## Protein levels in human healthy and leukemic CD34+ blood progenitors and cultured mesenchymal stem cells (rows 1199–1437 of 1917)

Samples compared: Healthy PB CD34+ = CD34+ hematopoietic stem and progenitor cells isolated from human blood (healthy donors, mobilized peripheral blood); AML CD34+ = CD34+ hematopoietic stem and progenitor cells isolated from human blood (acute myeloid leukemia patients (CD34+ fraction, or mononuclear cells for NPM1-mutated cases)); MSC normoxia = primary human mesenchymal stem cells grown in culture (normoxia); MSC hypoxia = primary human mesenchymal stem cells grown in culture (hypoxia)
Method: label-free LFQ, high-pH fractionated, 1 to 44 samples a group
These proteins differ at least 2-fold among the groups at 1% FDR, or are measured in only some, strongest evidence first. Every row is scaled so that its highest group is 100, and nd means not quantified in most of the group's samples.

Gene,Protein,Healthy PB CD34+,AML CD34+,MSC normoxia,MSC hypoxia
ZFYVE21,Zinc finger FYVE domain-containing protein 21,28,22,100,68
HSPE1,"10 kDa heat shock protein, mitochondrial",86,100,56,33
NOP58,Nucleolar protein 58,96,100,33,38
FBXL18,F-box/LRR-repeat protein 18,40,24,67,100
PRKCI,Protein kinase C iota type,32,28,100,65
USF1,Upstream stimulatory factor 1,75,100,34,53
DMAC2,Distal membrane-arm assembly complex protein 2,64,100,58,23
PSME1,Proteasome activator complex subunit 1,100,96,47,29
ABCF2,ATP-binding cassette sub-family F member 2,31,24,100,52
RTN4IP1,"NAD(P)H oxidoreductase RTN4IP1, mitochondrial",95,100,35,27
CNOT6L,CCR4-NOT transcription complex subunit 6-like,100,76,20,51
EAPP,E2F-associated phosphoprotein,41,69,100,30
ORC5,Origin recognition complex subunit 5,90,100,65,18
ATL3,Atlastin-3,27,27,100,90
PMS2,Mismatch repair endonuclease PMS2,100,87,24,56
BAZ1A,Bromodomain adjacent to zinc finger domain protein 1A,73,100,28,42
TXNDC9,Thioredoxin domain-containing protein 9,27,27,79,100
LAGE3,EKC/KEOPS complex subunit LAGE3,100,100,43,23
LBR,Delta(14)-sterol reductase LBR,70,100,34,30
RCOR3,REST corepressor 3,82,89,26,100
ERBIN,Erbin,31,23,51,100
EP400,E1A-binding protein p400,89,100,40,45
WAPL,Wings apart-like protein homolog,98,100,36,65
CS,"Citrate synthase, mitochondrial",100,97,51,37
MCM3,DNA replication licensing factor MCM3,90,100,24,37
GSTK1,Glutathione S-transferase kappa 1,90,100,39,22
KPNA1,Importin subunit alpha-5,32,33,100,87
DDX3X,ATP-dependent RNA helicase DDX3X,40,44,100,96
IDH3B,"Isocitrate dehydrogenase [NAD] subunit beta, mitochondrial",75,100,44,36
TAF2,Transcription initiation factor TFIID subunit 2,39,29,100,73
YWHAH,14-3-3 protein eta,37,42,93,100
DKC1,H/ACA ribonucleoprotein complex subunit DKC1,78,100,40,34
YARS1,"Tyrosine--tRNA ligase, cytoplasmic",58,39,100,78
MCM2,DNA replication licensing factor MCM2,87,100,24,34
PIK3C2A,Phosphatidylinositol 4-phosphate 3-kinase C2 domain-containing subunit alpha,29,24,100,89
SLC9A6,Sodium/hydrogen exchanger 6,23,20,91,100
IARS1,"Isoleucine--tRNA ligase, cytoplasmic",42,35,100,91
HARS2,"Histidine--tRNA ligase, mitochondrial",94,100,20,38
TLN1,Talin-1,43,32,92,100
PHPT1,14 kDa phosphohistidine phosphatase,27,23,100,59
EIF2S1,Eukaryotic translation initiation factor 2 subunit 1,36,34,100,80
GTPBP3,"5-taurinomethyluridine-[tRNA] synthase subunit GTPB3, mitochondrial",84,100,29,52
CISD2,CDGSH iron-sulfur domain-containing protein 2,100,85,23,99
HMG20A,High mobility group protein 20A,97,100,27,30
SLC25A12,"Electrogenic aspartate/glutamate antiporter SLC25A12, mitochondrial",100,70,25,24
CHMP5,Charged multivesicular body protein 5,28,35,95,100
DHX32,Putative pre-mRNA-splicing factor ATP-dependent RNA helicase DHX32,nd,nd,100,21
RABAC1,Prenylated Rab acceptor protein 1,38,25,nd,100
AP3B1,AP-3 complex subunit beta-1,40,37,100,84
SLC12A6,Solute carrier family 12 member 6,33,26,59,100
NDRG3,Protein NDRG3,30,39,79,100
HIRA,Protein HIRA,93,100,32,66
RFC3,Replication factor C subunit 3,100,97,33,47
UBR4,E3 ubiquitin-protein ligase UBR4,63,48,100,83
ZMYM3,Zinc finger MYM-type protein 3,98,100,29,35
ZDHHC5,Palmitoyltransferase ZDHHC5,21,34,100,46
HEATR6,HEAT repeat-containing protein 6,99,41,74,100
POLR1F,DNA-directed RNA polymerase I subunit RPA43,73,100,32,26
ABCB7,"Iron-sulfur clusters transporter ABCB7, mitochondrial",92,100,36,29
NDUFAF2,NADH dehydrogenase [ubiquinone] 1 alpha subcomplex assembly factor 2,65,90,100,22
HPGDS,Hematopoietic prostaglandin D synthase,21,100,nd,nd
MEX3C,RNA-binding E3 ubiquitin-protein ligase MEX3C,nd,22,100,86
PAPOLA,Poly(A) polymerase alpha,89,100,41,52
CHERP,Calcium homeostasis endoplasmic reticulum protein,72,100,39,62
HSPB6,Heat shock protein beta-6,nd,nd,100,36
PRKRA,Interferon-inducible double-stranded RNA-dependent protein kinase activator A,38,33,77,100
ACTR5,Actin-related protein 5,89,100,39,40
COLEC12,Collectin-12,nd,nd,100,30
POLD1,DNA polymerase delta catalytic subunit,92,100,25,38
PRPSAP1,Phosphoribosyl pyrophosphate synthase-associated protein 1,40,27,100,49
UBXN6,UBX domain-containing protein 6,32,30,61,100
NDUFA12,NADH dehydrogenase [ubiquinone] 1 alpha subcomplex subunit 12,68,100,67,29
FRMD6,FERM domain-containing protein 6,nd,nd,100,27
COMMD6,COMM domain-containing protein 6,22,37,88,100
ABL1,Tyrosine-protein kinase ABL1,55,26,64,100
LSM12,Protein LSM12,31,30,67,100
MRM2,"rRNA methyltransferase 2, mitochondrial",35,100,nd,nd
GNB4,Guanine nucleotide-binding protein subunit beta-4,24,27,100,78
RNF40,E3 ubiquitin-protein ligase BRE1B,86,100,43,49
ING1,Inhibitor of growth protein 1,100,90,44,28
CORO1C,Coronin-1C,27,26,100,94
RAPGEF2,Rap guanine nucleotide exchange factor 2,41,20,59,100
ETFA,"Electron transfer flavoprotein subunit alpha, mitochondrial",91,100,45,31
MAFK,Transcription factor MafK,61,100,26,22
RPS24,Small ribosomal subunit protein eS24,33,32,75,100
PGRMC1,Membrane-associated progesterone receptor component 1,34,21,100,94
RAB3GAP2,Rab3 GTPase-activating protein non-catalytic subunit,47,42,93,100
TASOR,Protein TASOR,91,100,35,59
RBM26,RNA-binding protein 26,82,100,38,49
RPS26/RPS26P11,Small ribosomal subunit protein eS26,42,27,81,100
ZBED1,E3 SUMO-protein ligase ZBED1,76,100,25,40
SCYL1,N-terminal kinase-like protein,30,34,100,79
TXNDC5,Thioredoxin domain-containing protein 5,21,29,100,77
ATL1,Atlastin-1,25,55,67,100
SSR3,Translocon-associated protein subunit gamma,30,22,61,100
KPNA6,Importin subunit alpha-7,35,43,98,100
POLR2G,DNA-directed RNA polymerase II subunit RPB7,87,100,37,37
MIER1,Mesoderm induction early response protein 1,79,100,38,43
HSPA5,Endoplasmic reticulum chaperone BiP,30,31,100,86
GOLGA5,Golgin subfamily A member 5,37,30,93,100
NCOA1,Nuclear receptor coactivator 1,94,100,64,26
LMAN1,Protein ERGIC-53,25,37,55,100
ACTR8,Actin-related protein 8,93,100,65,33
NFYA,Nuclear transcription factor Y subunit alpha,72,100,31,67
CRLF3,Cytokine receptor-like factor 3,100,86,26,42
PSMD7,26S proteasome non-ATPase regulatory subunit 7,43,37,100,77
CNTNAP1,Contactin-associated protein 1,nd,nd,100,24
NCOR1,Nuclear receptor corepressor 1,100,99,42,46
GALNT1,Polypeptide N-acetylgalactosaminyltransferase 1,24,30,72,100
ANKLE2,Ankyrin repeat and LEM domain-containing protein 2,30,35,79,100
USP32,Ubiquitin carboxyl-terminal hydrolase 32,21,32,100,81
FSAF1,40S small subunit processome assembly factor 1,100,98,28,28
MSTO1,Protein misato homolog 1,74,25,100,62
DEGS1,Sphingolipid delta(4)-desaturase DES1,29,23,74,100
CACNA2D1,Voltage-dependent calcium channel subunit alpha-2/delta-1,nd,nd,100,34
HSPBP1,Hsp70-binding protein 1,70,41,100,79
PATZ1,"POZ-, AT hook-, and zinc finger-containing protein 1",77,100,22,60
TBCA,Tubulin-specific chaperone A,29,40,100,61
USF2,Upstream stimulatory factor 2,83,100,25,51
MCM7,DNA replication licensing factor MCM7,81,100,24,32
MAP2K1,Dual specificity mitogen-activated protein kinase kinase 1,40,29,88,100
PPP1R10,Serine/threonine-protein phosphatase 1 regulatory subunit 10,89,100,38,55
BRPF1,Peregrin,100,92,21,57
GALNT2,Polypeptide N-acetylgalactosaminyltransferase 2,25,28,100,83
SETD1A,Histone-lysine N-methyltransferase SETD1A,91,100,39,46
MRPL57,Large ribosomal subunit protein mL63,100,86,28,21
PRCP,Lysosomal Pro-X carboxypeptidase,100,37,23,51
MNT,Max-binding protein MNT,44,100,33,nd
GSKIP,GSK3B-interacting protein,25,26,100,75
ELOC,Elongin-C,35,39,82,100
CEP135,Centrosomal protein of 135 kDa,79,100,27,32
IPO4,Importin-4,27,23,100,62
EIF5B,Eukaryotic translation initiation factor 5B,37,37,100,68
HDAC1,Histone deacetylase 1,84,100,47,45
NFRKB,Nuclear factor related to kappa-B-binding protein,75,100,49,45
SMC5,Structural maintenance of chromosomes protein 5,92,100,34,36
GMEB2,Glucocorticoid modulatory element-binding protein 2,79,100,31,40
KANSL1,KAT8 regulatory NSL complex subunit 1,98,100,32,50
PPP3CA,Protein phosphatase 3 catalytic subunit alpha,33,35,100,91
ARID2,AT-rich interactive domain-containing protein 2,91,100,37,46
SUPV3L1,"ATP-dependent RNA helicase SUPV3L1, mitochondrial",96,100,32,36
LUZP1,Leucine zipper protein 1,23,23,95,100
GNG12,Guanine nucleotide-binding protein G(I)/G(S)/G(O) subunit gamma-12,nd,nd,100,48
CISD1,CDGSH iron-sulfur domain-containing protein 1,96,100,25,49
DHTKD1,2-oxoadipate dehydrogenase complex component E1,66,100,30,22
PAXBP1,PAX3- and PAX7-binding protein 1,89,100,50,43
ECI1,"Enoyl-CoA delta isomerase 1, mitochondrial",79,100,28,24
ANKRD40,Ankyrin repeat domain-containing protein 40,nd,24,nd,100
THUMPD3,tRNA (guanine(6)-N(2))-methyltransferase THUMP3,30,26,100,51
PRKACA,cAMP-dependent protein kinase catalytic subunit alpha,30,23,67,100
ACSF2,"Medium-chain acyl-CoA ligase ACSF2, mitochondrial",94,100,27,25
NRAS,GTPase NRas,34,32,91,100
CARHSP1,Calcium-regulated heat-stable protein 1,30,24,95,100
COG3,Conserved oligomeric Golgi complex subunit 3,55,42,100,92
JARID2,Protein Jumonji,38,100,nd,27
CLGN,Calmegin,100,24,nd,nd
PRPF38B,Pre-mRNA-splicing factor 38B,91,100,43,37
SUZ12,Polycomb protein SUZ12,78,100,27,34
PKNOX1,Homeobox protein PKNOX1,95,89,24,100
DCAF11,DDB1- and CUL4-associated factor 11,89,100,48,27
SEPTIN7,Septin-7,44,42,87,100
STK26,Serine/threonine-protein kinase 26,85,100,41,43
GALT,Galactose-1-phosphate uridylyltransferase,100,83,27,26
CLIP1,CAP-Gly domain-containing linker protein 1,42,34,99,100
GSPT1,Eukaryotic peptide chain release factor GTP-binding subunit ERF3A,46,42,100,82
MMAA,"Methylmalonic aciduria type A protein, mitochondrial",100,90,36,27
ACOT7,Cytosolic acyl coenzyme A thioester hydrolase,33,23,78,100
PPP1R12C,Protein phosphatase 1 regulatory subunit 12C,38,31,71,100
GBE1,"1,4-alpha-glucan-branching enzyme",31,26,67,100
ELF2,ETS-related transcription factor Elf-2,71,100,32,52
EIF5,Eukaryotic translation initiation factor 5,57,47,92,100
VARS1,Valine--tRNA ligase,52,42,100,72
DCTD,Deoxycytidylate deaminase,45,31,84,100
PYROXD1,Pyridine nucleotide-disulfide oxidoreductase domain-containing protein 1,nd,nd,100,26
MON2,Protein MON2 homolog,33,31,100,85
CTSL,Procathepsin L,nd,nd,100,28
ABRAXAS1,BRCA1-A complex subunit Abraxas 1,65,100,25,53
GAN,Gigaxonin,27,34,100,66
UQCRC1,"Cytochrome b-c1 complex subunit 1, mitochondrial",82,100,36,30
ZNF280D,Zinc finger protein 280D,74,100,31,45
LSM2,U6 snRNA-associated Sm-like protein LSm2,100,76,32,47
NASP,Nuclear autoantigenic sperm protein,98,100,31,43
NFYC,Nuclear transcription factor Y subunit gamma,100,89,27,43
MTPAP,"Poly(A) RNA polymerase, mitochondrial",90,100,57,26
QARS1,Glutamine--tRNA ligase,40,37,100,78
AFG2B,ATPase family gene 2 protein homolog B,51,34,100,50
TAF8,Transcription initiation factor TFIID subunit 8,60,100,54,34
PPP2CA,Serine/threonine-protein phosphatase 2A catalytic subunit alpha isoform,35,30,85,100
TUBB8,Tubulin beta-8 chain,28,29,100,57
NDUFS7,"NADH dehydrogenase [ubiquinone] iron-sulfur protein 7, mitochondrial",64,100,60,27
INO80,Chromatin-remodeling ATPase INO80,75,100,59,35
LRPAP1,Alpha-2-macroglobulin receptor-associated protein,24,25,100,96
ISOC1,Isochorismatase domain-containing protein 1,100,65,23,29
POLD3,DNA polymerase delta subunit 3,100,99,28,39
LAMP2,Lysosome-associated membrane glycoprotein 2,58,100,41,23
ISOC2,Isochorismatase domain-containing protein 2,82,100,62,23
TBCD,Tubulin-specific chaperone D,73,43,100,94
VIRMA,Protein virilizer homolog,100,97,32,38
TDP1,Tyrosyl-DNA phosphodiesterase 1,97,100,31,33
NELFCD,Negative elongation factor C/D,100,78,28,34
KCMF1,E3 ubiquitin-protein ligase KCMF1,38,23,100,31
RBM39,RNA-binding protein 39,87,100,39,66
TALDO1,Transaldolase,100,86,33,32
TUBA1B,Tubulin alpha-1B chain,44,41,100,97
XRCC1,DNA repair protein XRCC1,81,100,42,36
TRIM33,E3 ubiquitin-protein ligase TRIM33,99,100,38,49
COG4,Conserved oligomeric Golgi complex subunit 4,64,42,89,100
HOOK3,Protein Hook homolog 3,35,34,93,100
TRIP4,Activating signal cointegrator 1,42,39,98,100
WDR91,WD repeat-containing protein 91,100,79,25,27
DCTN3,Dynactin subunit 3,45,40,100,90
GTF3C3,General transcription factor 3C polypeptide 3,100,88,31,38
ITCH,E3 ubiquitin-protein ligase Itchy homolog,27,29,100,88
RFC2,Replication factor C subunit 2,100,89,31,39
AFG2A,ATPase family gene 2 protein homolog A,57,41,97,100
TMEM177,Transmembrane protein 177,29,100,nd,nd
GAPDH,Glyceraldehyde-3-phosphate dehydrogenase,46,40,91,100
JMJD6,Bifunctional arginine demethylase and lysyl-hydroxylase JMJD6,29,28,86,100
BMP2K,BMP-2-inducible protein kinase,60,37,50,100
HMG20B,SWI/SNF-related matrix-associated actin-dependent regulator of chromatin subfamily E member 1-related,100,79,25,43
RSU1,Ras suppressor protein 1,39,24,100,81
RFC5,Replication factor C subunit 5,100,77,26,39
PFDN2,Prefoldin subunit 2,49,45,95,100
ABCF3,ATP-binding cassette sub-family F member 3,47,38,100,69
APOOL,MICOS complex subunit MIC27,85,100,31,43
ABHD5,1-acylglycerol-3-phosphate O-acyltransferase ABHD5,nd,nd,26,100
IPO7,Importin-7,40,26,100,87
UBE2Z,Ubiquitin-conjugating enzyme E2 Z,37,41,100,89
NFAT5,Nuclear factor of activated T-cells 5,57,31,99,100
PRKCSH,Glucosidase 2 subunit beta,31,55,90,100
HUS1,Checkpoint protein HUS1,90,100,40,32
PLPBP,Pyridoxal phosphate homeostasis protein,100,94,34,49
RPL7,Large ribosomal subunit protein uL30,37,32,100,62
OXSM,"3-oxoacyl-[acyl-carrier-protein] synthase, mitochondrial",75,100,32,30
MCEE,"Methylmalonyl-CoA epimerase, mitochondrial",84,100,40,25
ETV6,Transcription factor ETV6,84,100,31,28
EIF4EBP1,Eukaryotic translation initiation factor 4E-binding protein 1,45,33,91,100
RABGAP1,Rab GTPase-activating protein 1,25,30,100,41
IPO9,Importin-9,48,31,100,62